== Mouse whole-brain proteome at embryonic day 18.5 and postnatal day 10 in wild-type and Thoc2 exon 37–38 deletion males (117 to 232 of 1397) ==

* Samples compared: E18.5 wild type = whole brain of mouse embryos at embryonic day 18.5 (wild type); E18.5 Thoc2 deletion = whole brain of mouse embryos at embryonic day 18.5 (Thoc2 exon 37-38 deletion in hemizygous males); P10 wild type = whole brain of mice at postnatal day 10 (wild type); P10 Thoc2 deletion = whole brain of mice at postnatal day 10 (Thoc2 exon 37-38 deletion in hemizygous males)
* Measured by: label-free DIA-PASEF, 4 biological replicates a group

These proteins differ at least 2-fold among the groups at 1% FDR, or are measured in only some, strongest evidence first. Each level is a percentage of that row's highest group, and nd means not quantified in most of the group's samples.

Gene	Description	E18.5 wild type	E18.5 Thoc2 deletion	P10 wild type	P10 Thoc2 deletion
Lrrc14	Leucine-rich repeat-containing protein 14	35	2	100	93
Stx1a	Syntaxin-1A	11	21	88	100
Ahcyl1	S-adenosylhomocysteine hydrolase-like protein 1	12	8	100	94
Calb1	Calbindin	15	18	93	100
Slc30a1	Proton-coupled zinc antiporter SLC30A1	6	nd	98	100
Vamp2	Vesicle-associated membrane protein 2	17	16	92	100
Diras2	GTP-binding protein Di-Ras2	10	10	100	99
Epb41l3	Band 4.1-like protein 3	19	21	100	94
Tmpo	Lamina-associated polypeptide 2, isoforms alpha/zeta	84	100	15	16
Psd3	PH and SEC7 domain-containing protein 3	9	32	100	99
Got1	Aspartate aminotransferase, cytoplasmic	20	15	100	83
Ddx21	Nucleolar RNA helicase 2	100	93	16	15
Rpl13a	Large ribosomal subunit protein uL13	100	97	20	16
Napb	Beta-soluble NSF attachment protein	20	17	100	99
Igsf3	Immunoglobulin superfamily member 3	100	95	12	13
Sfxn5	Sideroflexin-5	11	16	100	86
Amph	Amphiphysin	16	19	94	100
Pde1b	Dual specificity calcium/calmodulin-dependent 3',5'-cyclic nucleotide phosphodiesterase 1B	18	12	96	100
Ak4	Adenylate kinase 4, mitochondrial	nd	6	68	100
Dlgap3	Disks large-associated protein 3	2	100	28	30
Glud1	Glutamate dehydrogenase 1, mitochondrial	22	20	100	93
Stmn2	Stathmin-2	88	100	13	19
Atp6v0a1	V-type proton ATPase 116 kDa subunit a 1	24	17	100	100
Shtn1	Shootin-1	84	100	12	17
H4c1	Histone H4	46	100	14	16
Ndufv1	NADH dehydrogenase [ubiquinone] flavoprotein 1, mitochondrial	19	21	100	92
Syngr1	Synaptogyrin-1	11	10	94	100
Acsl6	Long-chain-fatty-acid--CoA ligase 6	13	10	100	96
Stx1b	Syntaxin-1B	25	20	100	92
Lpcat1	Lysophosphatidylcholine acyltransferase 1	100	65	13	13
Ca8	Carbonic anhydrase-related protein	7	8	80	100
Syngap1	Ras/Rap GTPase-activating protein SynGAP	6	7	92	100
Srsf2	Serine/arginine-rich splicing factor 2	93	100	18	15
Slc6a1	Sodium- and chloride-dependent GABA transporter 1	15	11	100	94
Anxa2	Annexin A2	100	100	20	24
Napg	Gamma-soluble NSF attachment protein	17	21	100	93
Hspa12a	Heat shock 70 kDa protein 12A	27	19	100	90
Top1	DNA topoisomerase 1	78	100	16	17
Grin1	Glutamate receptor ionotropic, NMDA 1	13	15	83	100
Snap25	Synaptosomal-associated protein 25	20	15	100	81
Efnb3	Ephrin-B3	100	59	13	13
Vim	Vimentin	100	86	20	22
Pcp2	Purkinje cell protein 2	5	nd	76	100
Ddah2	Putative hydrolase DDAH2	100	90	18	20
Igsf8	Immunoglobulin superfamily member 8	11	14	84	100
Ap2a1	AP-2 complex subunit alpha-1	20	27	84	100
Mdh1	Malate dehydrogenase, cytoplasmic	19	19	100	88
Bax	Apoptosis regulator BAX	79	100	22	19
Lmnb1	Lamin-B1	86	100	18	18
Atp6v1a	V-type proton ATPase catalytic subunit A	21	23	93	100
Anks1b	Ankyrin repeat and sterile alpha motif domain-containing protein 1B	9	7	89	100
Ak1	Adenylate kinase isoenzyme 1	20	22	90	100
Coro1a	Coronin-1A	19	26	92	100
Igf2bp3	Insulin-like growth factor 2 mRNA-binding protein 3	100	64	nd	10
Hk1	Hexokinase-1	19	18	92	100
Lsm2	U6 snRNA-associated Sm-like protein LSm2	100	53	19	13
Ndufs6	NADH dehydrogenase [ubiquinone] iron-sulfur protein 6, mitochondrial	11	23	91	100
Srsf1	Serine/arginine-rich splicing factor 1	62	100	18	20
Gltp	Glycolipid transfer protein	15	16	87	100
Snap91	Clathrin coat assembly protein AP180	27	23	85	100
Pdhb	Pyruvate dehydrogenase E1 component subunit beta, mitochondrial	28	22	100	93
Ablim2	Actin-binding LIM protein 2	12	64	91	100
Atp6v0d1	V-type proton ATPase subunit d 1	18	17	82	100
Rprd2	Regulation of nuclear pre-mRNA domain-containing protein 2	100	43	9	8
Atp2b1	Plasma membrane calcium-transporting ATPase 1	22	20	99	100
S100a1	Protein S100-A1	8	5	59	100
Vamp1	Vesicle-associated membrane protein 1	4	7	100	93
Eef1a2	Elongation factor 1-alpha 2	14	17	100	90
Gpc2	Glypican-2	100	60	6	9
Smarcc2	SWI/SNF complex subunit SMARCC2	100	67	15	16
Anapc5	Anaphase-promoting complex subunit 5	100	38	9	7
Auh	Methylglutaconyl-CoA hydratase, mitochondrial	20	9	100	86
Rab3a	Ras-related protein Rab-3A	19	22	93	100
Serpinh1	Serpin H1	100	76	20	12
Cnrip1	CB1 cannabinoid receptor-interacting protein 1	17	14	93	100
Aldoa	Fructose-bisphosphate aldolase A	17	20	100	89
Synj1	Synaptojanin-1	27	20	97	100
Dusp3	Dual specificity protein phosphatase 3	14	nd	91	100
Hprt1	Hypoxanthine-guanine phosphoribosyltransferase	19	14	100	99
Cadm2	Cell adhesion molecule 2	13	29	100	96
Syt2	Synaptotagmin-2	10	11	100	85
Nedd4	E3 ubiquitin-protein ligase NEDD4	100	82	23	18
Gria2	Glutamate receptor 2	22	21	93	100
Actl6a	Actin-like protein 6A	87	100	16	25
Pfkm	ATP-dependent 6-phosphofructokinase, muscle type	15	19	100	98
Fabp7	Fatty acid-binding protein, brain	74	100	18	19
Ogdh	2-oxoglutarate dehydrogenase complex component E1	27	23	100	93
Ca2	Carbonic anhydrase 2	11	13	92	100
Camk2b	Calcium/calmodulin-dependent protein kinase type II subunit beta	22	18	100	96
Calb2	Calretinin	23	20	95	100
H1-3	Histone H1.3	100	87	13	16
Atp6v1b2	V-type proton ATPase subunit B, brain isoform	21	21	100	91
Stmn1	Stathmin	85	100	18	21
Tprg1l	Tumor protein p63-regulated gene 1-like protein	22	8	100	86
Serbp1	SERPINE1 mRNA-binding protein 1	94	100	21	16
Ndufa9	NADH dehydrogenase [ubiquinone] 1 alpha subcomplex subunit 9, mitochondrial	20	23	100	98
Sh3bgrl2	SH3 domain-binding glutamic acid-rich-like protein 2	11	12	71	100
Pmvk	Phosphomevalonate kinase	34	100	8	11
Gatd3	Glutamine amidotransferase-like class 1 domain-containing protein 3, mitochondrial	11	12	100	82
Idh3g	Isocitrate dehydrogenase [NAD] subunit gamma 1, mitochondrial	20	16	100	89
Oxr1	Oxidation resistance protein 1	11	16	100	94
Arxes1/Arxes2	Adipocyte-related X-chromosome expressed sequence 1	100	53	14	14
Lsm14b	Protein LSM14 homolog B	70	100	16	19
Ube2e1/Ube2e3/Ube2e2	Ubiquitin-conjugating enzyme E2 E1	78	100	14	16
Cacng8	Voltage-dependent calcium channel gamma-8 subunit	15	9	70	100
Pde1a	Dual specificity calcium/calmodulin-dependent 3',5'-cyclic nucleotide phosphodiesterase 1A	12	14	100	93
Ahcyl2	Putative adenosylhomocysteinase 3	18	14	100	86
Cd47	Leukocyte surface antigen CD47	22	18	93	100
Adam22	Disintegrin and metalloproteinase domain-containing protein 22	15	9	97	100
F13a1	Coagulation factor XIII A chain	100	74	15	12
Hdac2	Histone deacetylase 2	78	100	25	22
Stmn3	Stathmin-3	100	58	10	19
Prrt1	Proline-rich transmembrane protein 1	25	8	97	100
Fh	Fumarate hydratase, mitochondrial	27	24	98	100
Homer1	Homer protein homolog 1	16	24	94	100
Fus	RNA-binding protein FUS	99	100	28	22